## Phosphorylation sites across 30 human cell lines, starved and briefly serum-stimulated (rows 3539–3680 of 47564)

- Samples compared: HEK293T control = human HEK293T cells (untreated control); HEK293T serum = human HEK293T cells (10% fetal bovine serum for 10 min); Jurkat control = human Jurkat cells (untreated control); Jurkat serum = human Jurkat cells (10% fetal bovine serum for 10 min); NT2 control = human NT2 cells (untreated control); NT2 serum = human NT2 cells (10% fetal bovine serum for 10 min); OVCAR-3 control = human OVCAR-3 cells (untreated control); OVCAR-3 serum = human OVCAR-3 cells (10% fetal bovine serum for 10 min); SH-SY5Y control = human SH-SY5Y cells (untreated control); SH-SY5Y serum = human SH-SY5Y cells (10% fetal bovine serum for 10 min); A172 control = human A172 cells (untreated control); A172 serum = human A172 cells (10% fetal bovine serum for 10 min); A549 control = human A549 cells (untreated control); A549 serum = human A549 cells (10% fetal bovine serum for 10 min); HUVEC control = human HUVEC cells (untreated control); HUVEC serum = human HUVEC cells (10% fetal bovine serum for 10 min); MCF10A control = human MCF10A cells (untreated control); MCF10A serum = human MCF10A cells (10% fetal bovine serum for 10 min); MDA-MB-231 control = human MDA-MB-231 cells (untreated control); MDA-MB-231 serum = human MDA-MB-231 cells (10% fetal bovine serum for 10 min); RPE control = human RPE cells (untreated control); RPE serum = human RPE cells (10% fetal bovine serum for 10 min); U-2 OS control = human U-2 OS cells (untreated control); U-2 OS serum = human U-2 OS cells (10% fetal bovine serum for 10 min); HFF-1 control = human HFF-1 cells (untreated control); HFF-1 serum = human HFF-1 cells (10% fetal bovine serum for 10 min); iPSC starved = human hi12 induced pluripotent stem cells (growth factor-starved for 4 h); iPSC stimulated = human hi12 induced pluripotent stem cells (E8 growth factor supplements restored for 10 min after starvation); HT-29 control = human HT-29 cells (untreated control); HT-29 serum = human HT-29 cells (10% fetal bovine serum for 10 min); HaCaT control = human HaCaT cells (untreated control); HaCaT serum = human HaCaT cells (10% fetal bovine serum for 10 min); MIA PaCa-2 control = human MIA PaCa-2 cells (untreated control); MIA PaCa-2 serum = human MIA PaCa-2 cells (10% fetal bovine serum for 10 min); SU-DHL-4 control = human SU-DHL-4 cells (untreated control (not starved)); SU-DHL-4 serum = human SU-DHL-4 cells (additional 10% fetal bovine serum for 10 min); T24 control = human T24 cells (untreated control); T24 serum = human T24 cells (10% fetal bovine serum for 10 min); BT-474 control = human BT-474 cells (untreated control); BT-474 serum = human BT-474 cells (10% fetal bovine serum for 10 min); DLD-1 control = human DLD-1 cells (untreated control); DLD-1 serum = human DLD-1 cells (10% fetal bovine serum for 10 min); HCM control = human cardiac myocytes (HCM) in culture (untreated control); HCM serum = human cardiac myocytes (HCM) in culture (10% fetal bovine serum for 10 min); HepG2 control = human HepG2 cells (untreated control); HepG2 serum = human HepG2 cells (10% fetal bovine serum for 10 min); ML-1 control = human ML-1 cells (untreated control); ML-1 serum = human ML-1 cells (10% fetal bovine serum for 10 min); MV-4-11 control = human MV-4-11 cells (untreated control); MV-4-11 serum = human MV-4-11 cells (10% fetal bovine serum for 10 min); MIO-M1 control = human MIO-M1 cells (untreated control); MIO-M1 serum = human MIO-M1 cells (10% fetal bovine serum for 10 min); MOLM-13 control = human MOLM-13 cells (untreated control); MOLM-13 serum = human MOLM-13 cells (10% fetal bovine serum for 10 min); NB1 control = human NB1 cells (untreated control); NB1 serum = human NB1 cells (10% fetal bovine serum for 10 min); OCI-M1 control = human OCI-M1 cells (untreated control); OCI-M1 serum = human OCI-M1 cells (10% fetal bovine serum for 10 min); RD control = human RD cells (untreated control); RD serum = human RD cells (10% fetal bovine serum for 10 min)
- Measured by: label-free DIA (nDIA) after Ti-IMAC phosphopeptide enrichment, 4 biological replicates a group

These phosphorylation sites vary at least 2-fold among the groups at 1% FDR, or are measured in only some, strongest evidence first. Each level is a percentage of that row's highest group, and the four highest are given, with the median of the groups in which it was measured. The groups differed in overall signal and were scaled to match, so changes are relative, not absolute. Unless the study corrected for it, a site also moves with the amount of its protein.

BTBD9 S599 (BTB/POZ domain-containing protein 9) [Q96Q07]: HT-29 serum (100), A549 control (88), HT-29 control (79), A549 serum (63), median of 28 (8); SMARCAD1 S173 (SWI/SNF-related matrix-associated actin-dependent regulator of chromatin subfamily A containing DEAD/H box 1) [Q9H4L7]: Jurkat control (100), Jurkat serum (57), SH-SY5Y serum (57), RD serum (42), median of 34 (16); TCF12 S333 (Transcription factor 12) [Q99081]: T24 control (100), T24 serum (75), Jurkat control (69), MV-4-11 control (55), median of 22 (17); FSCN1 T239 (Fascin) [Q16658]: MIO-M1 serum (100), MIO-M1 control (92), RD control (75), RD serum (68), median of 46 (18); NHSL3 S669 (NHS-like protein 3) [Q9P206]: OVCAR-3 control (100), OVCAR-3 serum (100), HT-29 control (81), HT-29 serum (71), median of 54 (8); HNRNPUL1 T507 (Heterogeneous nuclear ribonucleoprotein U-like protein 1) [Q9BUJ2]: ML-1 control (100), BT-474 control (89), BT-474 serum (84), ML-1 serum (83), median of 34 (35); TNS1 S1040 (Tensin-1) [Q9HBL0]: RPE serum (100), HFF-1 serum (77), HCM serum (69), MDA-MB-231 control (31), median of 30 (6); MKI67 T328 (Proliferation marker protein Ki-67) [P46013]: HaCaT control (100), MIA PaCa-2 control (88), HaCaT serum (66), T24 serum (63), median of 42 (4); IRS1 S766 (Insulin receptor substrate 1) [P35568]: MIA PaCa-2 serum (100), HFF-1 control (78), MIA PaCa-2 control (73), HCM control (65), median of 44 (30); SLC12A6 S1064 (Solute carrier family 12 member 6) [Q9UHW9]: HaCaT control (100), HaCaT serum (62), HepG2 control (36), HepG2 serum (27), median of 60 (5).
KMT2C S2937 (Histone-lysine N-methyltransferase 2C) [Q8NEZ4]: BT-474 control (100), HT-29 control (100), HT-29 serum (94), BT-474 serum (89), median of 48 (36); RABEP1 S410 (Rab GTPase-binding effector protein 1) [Q15276]: SU-DHL-4 serum (100), SU-DHL-4 control (92), HEK293T control (91), SH-SY5Y control (67), median of 60 (11); ASAP1 S843 (Arf-GAP with SH3 domain, ANK repeat and PH domain-containing protein 1) [Q9ULH1]: HFF-1 serum (100), HCM serum (78), RPE serum (56), U-2 OS serum (49), median of 60 (7); PRKDC T2609 (DNA-dependent protein kinase catalytic subunit) [P78527]: MOLM-13 serum (100), SU-DHL-4 serum (91), SU-DHL-4 control (87), MOLM-13 control (84), median of 34 (23); LIMA1 S15 (LIM domain and actin-binding protein 1) [Q9UHB6]: HT-29 control (100), HT-29 serum (94), HaCaT serum (72), T24 control (49), median of 60 (9); PDCD4 S76 (Programmed cell death protein 4) [Q53EL6]: MCF10A serum (100), MIA PaCa-2 serum (79), OVCAR-3 serum (72), T24 serum (71), median of 60 (11); RGS12 S850 (Regulator of G-protein signaling 12) [O14924]: HUVEC control (100), HUVEC serum (99), HFF-1 control (96), MCF10A control (90), median of 58 (45); PALM T141 (Paralemmin-1) [O75781]: A172 control (100), SH-SY5Y control (85), NB1 control (61), A172 serum (60), median of 42 (11); AHNAK S5620 (Neuroblast differentiation-associated protein AHNAK) [Q09666]: HFF-1 control (100), HFF-1 serum (92), T24 control (31), HCM control (29), median of 46 (10); FKBP1A S9 (Peptidyl-prolyl cis-trans isomerase FKBP1A) [P62942]: Jurkat control (100), Jurkat serum (94), HUVEC control (87), T24 control (82), median of 60 (35).
TPPP S160 (Tubulin polymerization-promoting protein) [O94811]: NB1 control (100), NB1 serum (77), HT-29 control (77), BT-474 control (76), median of 36 (8); OCLN T376 (Occludin) [Q16625]: iPSC starved (100), iPSC stimulated (96), DLD-1 control (62), HaCaT control (49), median of 30 (23); AHNAK S3941 (Neuroblast differentiation-associated protein AHNAK) [Q09666]: HFF-1 serum (100), HFF-1 control (73), OVCAR-3 control (41), OVCAR-3 serum (23), median of 22 (6); CEP131 S731 (Centrosomal protein of 131 kDa) [Q9UPN4]: U-2 OS serum (100), OVCAR-3 serum (72), T24 serum (57), MIO-M1 serum (54), median of 48 (4); VPS54 S35 (Vacuolar protein sorting-associated protein 54) [Q9P1Q0]: HepG2 serum (100), Jurkat control (54), HepG2 control (48), NB1 control (47), median of 32 (3); NAV1 S808 (Neuron navigator 1) [Q8NEY1]: NT2 control (100), NT2 serum (72), HUVEC serum (67), HCM serum (65), median of 48 (19); SYNJ2 S1443 (Synaptojanin-2) [O15056]: RPE control (100), MDA-MB-231 control (56), HUVEC control (55), T24 control (48), median of 30 (15); CLIP1 S312 (CAP-Gly domain-containing linker protein 1) [P30622]: MIA PaCa-2 serum (100), HUVEC serum (91), HFF-1 serum (84), HCM serum (58), median of 44 (9); REM2 S295 (GTP-binding protein REM 2) [Q8IYK8]: iPSC starved (100), iPSC stimulated (91), OVCAR-3 serum (72), OVCAR-3 control (68), median of 14 (14); NHSL3 S862 (NHS-like protein 3) [Q9P206]: HaCaT control (100), HT-29 control (87), HT-29 serum (74), MCF10A control (69), median of 52 (13).
BAZ2A S1783 (Bromodomain adjacent to zinc finger domain protein 2A) [Q9UIF9]: NT2 control (100), Jurkat control (82), HEK293T control (66), SU-DHL-4 control (58), median of 54 (12); IRAK4 T345 (Interleukin-1 receptor-associated kinase 4) [Q9NWZ3]: HFF-1 serum (100), HFF-1 control (91), MIO-M1 serum (27), HUVEC control (17), median of 22 (5); AHNAK S3813 (Neuroblast differentiation-associated protein AHNAK) [Q09666]: HFF-1 serum (100), HFF-1 control (83), MIO-M1 serum (66), OVCAR-3 control (51), median of 32 (3); AHNAK S3672 (Neuroblast differentiation-associated protein AHNAK) [Q09666]: HFF-1 serum (100), HFF-1 control (73), MIO-M1 serum (56), HCM serum (38), median of 48 (9); CCDC6 T380 (Coiled-coil domain-containing protein 6) [Q16204]: OVCAR-3 serum (100), BT-474 serum (50), OVCAR-3 control (48), HCM serum (38), median of 56 (14); CWC22 S61 (Pre-mRNA-splicing factor CWC22 homolog) [Q9HCG8]: SU-DHL-4 serum (100), SU-DHL-4 control (94), T24 serum (79), SH-SY5Y control (75), median of 52 (4); ZMYM4 S306 (Zinc finger MYM-type protein 4) [Q5VZL5]: SU-DHL-4 control (100), iPSC starved (94), SU-DHL-4 serum (90), iPSC stimulated (88), median of 60 (25); ANK1 S1686 (Ankyrin-1) [P16157]: OCI-M1 serum (100), OCI-M1 control (95), MIA PaCa-2 serum (58), MIA PaCa-2 control (50), median of 38 (3); GJA1 S314 (Gap junction alpha-1 protein) [P17302]: iPSC stimulated (100), iPSC starved (92), NT2 serum (34), HCM serum (32), median of 24 (3); STOM S10 (Stomatin) [P27105]: MCF10A serum (100), MCF10A control (92), OCI-M1 serum (16), OCI-M1 control (14), median of 26 (3).
ZHX1 T568 (Zinc fingers and homeoboxes protein 1) [Q9UKY1]: OCI-M1 control (100), OCI-M1 serum (75), MOLM-13 serum (36), MOLM-13 control (31), median of 44 (5); SAMD4A S420 (Protein Smaug homolog 1) [Q9UPU9]: HFF-1 control (100), HFF-1 serum (78), HUVEC control (60), HUVEC serum (54), median of 52 (18); NEK1 S675 (Serine/threonine-protein kinase Nek1) [Q96PY6]: HCM control (100), HCM serum (73), ML-1 serum (40), ML-1 control (27), median of 24 (5); SKA3 T384 (Spindle and kinetochore-associated protein 3) [Q8IX90]: iPSC stimulated (100), iPSC starved (85), MDA-MB-231 serum (59), T24 control (58), median of 52 (16); PKP2 S151 (Plakophilin-2) [Q99959]: MCF10A control (100), MCF10A serum (84), DLD-1 serum (40), HepG2 serum (36), median of 40 (13); DTNBP1 S11 (Dysbindin) [Q96EV8]: HCM serum (100), MCF10A serum (99), HFF-1 serum (62), HepG2 serum (43), median of 56 (4); SRRM1 T846 (Serine/arginine repetitive matrix protein 1) [Q8IYB3]: iPSC stimulated (100), DLD-1 serum (100), DLD-1 control (94), HepG2 serum (91), median of 58 (45); PTPRM T873 (Receptor-type tyrosine-protein phosphatase mu) [P28827]: HFF-1 control (100), HFF-1 serum (64), HCM control (59), HCM serum (58), median of 36 (6); RPS6KC1 S664 (Ribosomal protein S6 kinase delta-1) [Q96S38]: HFF-1 control (100), HFF-1 serum (79), A172 control (71), A172 serum (69), median of 60 (27); MAP1B S2271 (Microtubule-associated protein 1B) [P46821]: MIO-M1 control (100), MIO-M1 serum (82), NB1 control (81), NB1 serum (69), median of 38 (22).
PPP1R13L T308 (RelA-associated inhibitor) [Q8WUF5]: MCF10A serum (100), MCF10A control (86), T24 control (81), RPE control (79), median of 56 (17); USP54 S1036 (Ubiquitin carboxyl-terminal hydrolase 54) [Q70EL1]: RPE control (100), RPE serum (88), OVCAR-3 control (76), OVCAR-3 serum (65), median of 60 (16); BSDC1 S387 (BSD domain-containing protein 1) [Q9NW68]: Jurkat control (100), OVCAR-3 serum (96), NT2 serum (77), T24 serum (76), median of 60 (22); RAP1GAP S484 (Rap1 GTPase-activating protein 1) [P47736]: HT-29 control (100), HT-29 serum (93), A549 serum (49), A549 control (41), median of 52 (7); RHBDF1 S61 (Inactive rhomboid protein 1) [Q96CC6]: HFF-1 serum (100), HCM serum (49), RPE serum (38), HFF-1 control (35), median of 34 (7); MLLT6 S378 (Protein AF-17) [P55198]: BT-474 control (100), BT-474 serum (83), SH-SY5Y control (82), SH-SY5Y serum (64), median of 50 (6); NHSL3 S673 (NHS-like protein 3) [Q9P206]: OVCAR-3 control (100), OVCAR-3 serum (100), HT-29 control (81), HT-29 serum (71), median of 54 (8); TSC2 S1132 (Tuberin) [P49815]: NT2 serum (100), SU-DHL-4 control (73), SU-DHL-4 serum (68), NT2 control (60), median of 58 (24); PLEKHA6 S426 (Pleckstrin homology domain-containing family A member 6) [Q9Y2H5]: HT-29 control (100), NB1 control (97), HT-29 serum (94), BT-474 serum (89), median of 32 (22); MYO9B S1253 (Unconventional myosin-IXb) [Q13459]: HCM serum (100), HUVEC serum (97), ML-1 serum (88), MIO-M1 serum (87), median of 48 (14).
EVA1B S152 (Protein eva-1 homolog B) [Q9NVM1]: HFF-1 serum (100), HFF-1 control (79), HCM serum (34), HCM control (31), median of 40 (5); ZNF106 S641 (Zinc finger protein 106) [Q9H2Y7]: NT2 control (100), NT2 serum (93), MV-4-11 serum (87), MV-4-11 control (83), median of 48 (51); SHROOM3 S1069 (Protein Shroom3) [Q8TF72]: DLD-1 control (100), BT-474 control (87), DLD-1 serum (75), BT-474 serum (59), median of 40 (13); DCLK1 S352 (Serine/threonine-protein kinase DCLK1) [O15075]: HCM control (100), HCM serum (67), NT2 control (53), NT2 serum (50), median of 30 (6); ARHGAP29 S1144 (Rho GTPase-activating protein 29) [Q52LW3]: OVCAR-3 serum (100), MDA-MB-231 serum (72), OVCAR-3 control (67), T24 serum (48), median of 28 (10); CBLB S977 (E3 ubiquitin-protein ligase CBL-B) [Q13191]: OVCAR-3 serum (100), A172 serum (95), MIO-M1 serum (81), HCM serum (79), median of 52 (4); ANKS1A S1100 (Ankyrin repeat and SAM domain-containing protein 1A) [Q92625]: OVCAR-3 serum (100), OVCAR-3 control (89), iPSC stimulated (54), HFF-1 serum (46), median of 48 (7); HIC2 S348 (Hypermethylated in cancer 2 protein) [Q96JB3]: NT2 control (100), NT2 serum (89), HepG2 control (76), HepG2 serum (72), median of 34 (4); IKBKE S664 (Inhibitor of nuclear factor kappa-B kinase subunit epsilon) [Q14164]: HFF-1 serum (100), MDA-MB-231 control (95), HFF-1 control (81), MV-4-11 serum (72), median of 44 (23); NT5C2 S511 (Cytosolic purine 5'-nucleotidase) [P49902]: SU-DHL-4 control (100), SU-DHL-4 serum (98), HaCaT serum (58), HT-29 control (39), median of 52 (11).
BCL2L11 S94 (Bcl-2-like protein 11) [O43521]: BT-474 control (100), A172 serum (99), HEK293T serum (96), A172 control (95), median of 50 (24); EXPH5 S643 (Exophilin-5) [Q8NEV8]: HT-29 serum (100), HT-29 control (78), OVCAR-3 serum (65), BT-474 serum (59), median of 22 (7); UHRF2 S667 (E3 ubiquitin-protein ligase UHRF2) [Q96PU4]: OCI-M1 control (100), OCI-M1 serum (83), Jurkat control (53), MIA PaCa-2 control (50), median of 60 (7); ZFPM1 S768 (Zinc finger protein ZFPM1) [Q8IX07]: OCI-M1 serum (100), OCI-M1 control (88), NB1 serum (17), HepG2 serum (15), median of 20 (4); FBRSL1 S1034 (Fibrosin-1-like protein) [Q9HCM7]: BT-474 control (100), BT-474 serum (86), HEK293T control (85), HEK293T serum (70), median of 50 (24); TMEM106B S33 (Transmembrane protein 106B) [Q9NUM4]: HCM serum (100), HCM control (72), HFF-1 control (43), MIO-M1 control (38), median of 38 (4); FAM53C S273 (Protein FAM53C) [Q9NYF3]: MIA PaCa-2 control (100), T24 control (97), MIA PaCa-2 serum (89), SU-DHL-4 serum (73), median of 60 (33); PKN2 T816 (Serine/threonine-protein kinase N2) [Q16513]: DLD-1 control (100), HUVEC control (89), HepG2 serum (82), RPE control (80), median of 50 (39); AFDN S1448 (Afadin) [P55196]: OVCAR-3 control (100), OVCAR-3 serum (39), HEK293T control (37), HT-29 control (35), median of 50 (5); PALM T145 (Paralemmin-1) [O75781]: A172 control (100), SH-SY5Y control (85), NB1 control (61), A172 serum (60), median of 42 (11).
MAPRE1 S155 (Microtubule-associated protein RP/EB family member 1) [Q15691]: ML-1 serum (100), HepG2 serum (100), HCM serum (98), T24 serum (93), median of 48 (22); DCLK1 S330 (Serine/threonine-protein kinase DCLK1) [O15075]: HCM control (100), HCM serum (97), NB1 serum (39), NB1 control (28), median of 20 (8); LIMCH1 S750 (LIM and calponin homology domains-containing protein 1) [Q9UPQ0]: NB1 serum (100), NB1 control (71), SH-SY5Y serum (34), RPE serum (34), median of 32 (19); GRHL1 T208 (Grainyhead-like protein 1 homolog) [Q9NZI5]: BT-474 serum (100), BT-474 control (97), OVCAR-3 control (30), OVCAR-3 serum (26), median of 18 (20); AMPD2 S114 (AMP deaminase 2) [Q01433]: U-2 OS serum (100), U-2 OS control (81), ML-1 control (77), HEK293T control (70), median of 60 (26); DDHD1 S752 (Phospholipase DDHD1) [Q8NEL9]: SU-DHL-4 control (100), HCM serum (95), SU-DHL-4 serum (89), DLD-1 control (70), median of 48 (18); SBNO1 S1062 (Protein strawberry notch homolog 1) [A3KN83]: MOLM-13 control (100), OCI-M1 control (77), MOLM-13 serum (76), OCI-M1 serum (72), median of 38 (16); SP140L S180 (Nuclear body protein SP140-like protein) [Q9H930]: Jurkat control (100), T24 serum (79), HT-29 serum (75), HT-29 control (73), median of 48 (2); CCDC88C S1806 (Protein Daple) [Q9P219]: BT-474 control (100), BT-474 serum (50), HT-29 control (47), HT-29 serum (35), median of 44 (12); GAPVD1 S908 (GTPase-activating protein and VPS9 domain-containing protein 1) [Q14C86]: OVCAR-3 control (100), OVCAR-3 serum (76), SH-SY5Y control (74), ML-1 control (67), median of 44 (14).
PLEKHG2 S911 (Pleckstrin homology domain-containing family G member 2) [Q9H7P9]: OVCAR-3 control (100), OVCAR-3 serum (99), A172 serum (30), A172 control (28), median of 54 (8); AHNAK S1445 (Neuroblast differentiation-associated protein AHNAK) [Q09666]: HFF-1 control (100), MIO-M1 serum (97), ML-1 control (72), HCM serum (67), median of 40 (6); ITSN1 S986 (Intersectin-1) [Q15811]: HUVEC control (100), HFF-1 control (77), HUVEC serum (70), HCM control (66), median of 58 (11); SPRY4 T77 (Protein sprouty homolog 4) [Q9C004]: MIA PaCa-2 serum (100), NB1 serum (94), MIA PaCa-2 control (90), NB1 control (89), median of 24 (5); KIF13B T1793 (Kinesin-like protein KIF13B) [Q9NQT8]: HUVEC serum (100), HCM serum (86), HCM control (70), MIO-M1 serum (58), median of 48 (15); PDLIM2 S124 (PDZ and LIM domain protein 2) [Q96JY6]: MCF10A serum (100), HCM serum (97), MCF10A control (90), MV-4-11 serum (79), median of 38 (18); EPHA1 S906 (Ephrin type-A receptor 1) [P21709]: HaCaT serum (100), iPSC stimulated (58), OVCAR-3 serum (48), MCF10A serum (46), median of 22 (14); CNOT3 S299 (CCR4-NOT transcription complex subunit 3) [O75175]: OVCAR-3 control (100), HaCaT control (99), T24 serum (77), SU-DHL-4 control (65), median of 32 (1); XPC S347 (DNA repair protein complementing XP-C cells) [Q01831]: SU-DHL-4 control (100), SU-DHL-4 serum (90), HFF-1 serum (74), HFF-1 control (74), median of 46 (21); PDZD2 S543 (PDZ domain-containing protein 2) [O15018]: MCF10A serum (100), MCF10A control (94), NB1 serum (46), HaCaT serum (18), median of 26 (1).
PACS1 S534 (Phosphofurin acidic cluster sorting protein 1) [Q6VY07]: HUVEC control (100), HUVEC serum (100), RPE control (75), HFF-1 control (74), median of 52 (18); RBM20 S1210 (RNA-binding protein 20) [Q5T481]: NB1 serum (100), NB1 control (93), SH-SY5Y control (66), HEK293T serum (47), median of 12 (18); LUZP1 S1042 (Leucine zipper protein 1) [Q86V48]: HCM control (100), HCM serum (53), HUVEC serum (39), HUVEC control (35), median of 36 (10); MMACHC S275 (Cyanocobalamin reductase / alkylcobalamin dealkylase) [Q9Y4U1]: HEK293T control (100), NT2 control (78), HEK293T serum (59), RD control (51), median of 56 (12); PRKD1 S205 (Serine/threonine-protein kinase D1) [Q15139]: HFF-1 control (100), HCM control (63), ML-1 control (50), MIO-M1 control (49), median of 40 (16); SOWAHB S271 (Ankyrin repeat domain-containing protein SOWAHB) [A6NEL2]: HT-29 serum (100), HT-29 control (95), OVCAR-3 control (43), DLD-1 control (38), median of 22 (3); TMEM200A S350 (Transmembrane protein 200A) [Q86VY9]: DLD-1 control (100), DLD-1 serum (86), HFF-1 control (44), HCM serum (43), median of 26 (8); SRRT S540 (Serrate RNA effector molecule homolog) [Q9BXP5]: SU-DHL-4 serum (100), SU-DHL-4 control (78), MOLM-13 serum (56), MOLM-13 control (53), median of 56 (14); TRIM33 S1119 (E3 ubiquitin-protein ligase TRIM33) [Q9UPN9]: T24 serum (100), HT-29 serum (76), MIA PaCa-2 serum (57), MOLM-13 control (53), median of 60 (18); GAB2 T391 (GRB2-associated-binding protein 2) [Q9UQC2]: A172 serum (100), NB1 serum (88), SH-SY5Y serum (85), MIO-M1 serum (70), median of 52 (18).
EXPH5 S1821 (Exophilin-5) [Q8NEV8]: DLD-1 serum (100), HaCaT serum (94), HT-29 control (89), HT-29 serum (86), median of 30 (3); POLR1G S128 (DNA-directed RNA polymerase I subunit RPA34) [O15446]: MDA-MB-231 serum (100), U-2 OS serum (91), OCI-M1 serum (73), iPSC stimulated (73), median of 52 (23); MEF2D S444 (Myocyte-specific enhancer factor 2D) [Q14814]: SU-DHL-4 control (100), SU-DHL-4 serum (97), HaCaT control (47), MIA PaCa-2 control (44), median of 30 (13); PALLD S1352 (Palladin) [Q8WX93]: HFF-1 serum (100), HFF-1 control (74), HCM serum (27), HUVEC serum (24), median of 28 (8); NCAPG S674 (Condensin complex subunit 3) [Q9BPX3]: Jurkat control (100), SU-DHL-4 serum (77), OVCAR-3 serum (67), U-2 OS serum (50), median of 58 (6); PTPN12 T509 (Tyrosine-protein phosphatase non-receptor type 12) [Q05209]: MCF10A control (100), HUVEC control (76), MCF10A serum (73), HUVEC serum (69), median of 48 (19); MAP1A T468 (Microtubule-associated protein 1A) [P78559]: MIO-M1 serum (100), MIO-M1 control (89), ML-1 control (88), RD serum (86), median of 20 (21); GMIP S243 (GEM-interacting protein) [Q9P107]: OCI-M1 serum (100), OCI-M1 control (96), MV-4-11 control (65), MV-4-11 serum (62), median of 60 (8); MAVS S152 (Mitochondrial antiviral-signaling protein) [Q7Z434]: MDA-MB-231 serum (100), MDA-MB-231 control (94), HepG2 control (90), HepG2 serum (89), median of 58 (17); PLEKHG2 S1289 (Pleckstrin homology domain-containing family G member 2) [Q9H7P9]: OVCAR-3 control (100), OVCAR-3 serum (45), A549 control (26), SH-SY5Y serum (23), median of 34 (6).
SYBU S42 (Syntabulin) [Q9NX95]: A172 control (100), A172 serum (61), A549 control (11), OCI-M1 serum (8), median of 18 (3); FAM91A1 S828 (Protein FAM91A1) [Q658Y4]: A172 serum (100), DLD-1 serum (94), DLD-1 control (93), A172 control (84), median of 60 (36); KCTD2 S33 (BTB/POZ domain-containing protein KCTD2) [Q14681]: SH-SY5Y control (100), NT2 control (83), NT2 serum (76), SH-SY5Y serum (39), median of 48 (4); FMNL2 T202 (Formin-like protein 2) [Q96PY5]: SH-SY5Y serum (100), SH-SY5Y control (86), MCF10A serum (48), HepG2 serum (41), median of 30 (14); LMNB2 S316 (Lamin-B2) [Q03252]: HepG2 control (100), HepG2 serum (91), HFF-1 control (74), A172 serum (74), median of 60 (32); SERBP1 S63 (SERPINE1 mRNA-binding protein 1) [Q8NC51]: U-2 OS serum (100), HEK293T serum (76), OVCAR-3 serum (72), MV-4-11 control (66), median of 56 (9); SVIL S1422 (Supervillin) [O95425]: HaCaT control (100), HCM control (78), HaCaT serum (52), HCM serum (49), median of 34 (2); MAPT S238 (Microtubule-associated protein tau) [P10636]: A172 control (100), A172 serum (96), NB1 control (10), A549 serum (10), median of 30 (2); NKTR S390 (NK-tumor recognition protein) [P30414]: SU-DHL-4 control (100), SU-DHL-4 serum (87), Jurkat control (24), HT-29 control (21), median of 16 (3); SETD2 S532 (Histone-lysine N-methyltransferase SETD2) [Q9BYW2]: MV-4-11 serum (100), MV-4-11 control (96), SU-DHL-4 control (94), Jurkat control (87), median of 60 (21).
DDX20 S187 (Probable ATP-dependent RNA helicase DDX20) [Q9UHI6]: Jurkat serum (100), Jurkat control (96), HEK293T control (68), iPSC starved (67), median of 50 (18); LRCH4 S313 (Leucine-rich repeat and calponin homology domain-containing protein 4) [O75427]: MV-4-11 serum (100), MV-4-11 control (58), SU-DHL-4 serum (41), SU-DHL-4 control (23), median of 58 (5); CC2D1A S253 (Coiled-coil and C2 domain-containing protein 1A) [Q6P1N0]: OCI-M1 serum (100), OCI-M1 control (83), BT-474 serum (26), OVCAR-3 serum (26), median of 58 (5); FAT1 S4473 (Protocadherin Fat 1) [Q14517]: DLD-1 control (100), DLD-1 serum (86), MCF10A control (83), ML-1 control (78), median of 50 (14); SORBS1 S945 (Sorbin and SH3 domain-containing protein 1) [Q9BX66]: HepG2 control (100), HepG2 serum (94), iPSC stimulated (29), iPSC starved (28), median of 34 (10); AKAP13 S1363 (A-kinase anchor protein 13) [Q12802]: MCF10A serum (100), MCF10A control (57), ML-1 serum (43), HFF-1 serum (39), median of 46 (11); VIM S226 (Vimentin) [P08670]: HFF-1 control (100), HCM control (99), HCM serum (88), RPE control (70), median of 42 (12); CEP164 S531 (Centrosomal protein of 164 kDa) [Q9UPV0]: HT-29 serum (100), HT-29 control (71), SU-DHL-4 control (60), HaCaT control (59), median of 58 (8); RALGAPA1 T1002 (Ral GTPase-activating protein subunit alpha-1) [Q6GYQ0]: HepG2 serum (100), HepG2 control (91), SH-SY5Y control (69), SH-SY5Y serum (65), median of 48 (18); HMCES S160 (Abasic site processing protein HMCES) [Q96FZ2]: SU-DHL-4 serum (100), SU-DHL-4 control (83), HaCaT control (19), MIA PaCa-2 control (17), median of 42 (3).
EP400 S358 (E1A-binding protein p400) [Q96L91]: Jurkat serum (100), MV-4-11 serum (82), MV-4-11 control (78), OCI-M1 control (75), median of 52 (9); ETS1 S267 (Protein C-ets-1) [P14921]: Jurkat serum (100), Jurkat control (79), T24 control (54), T24 serum (34), median of 14 (4).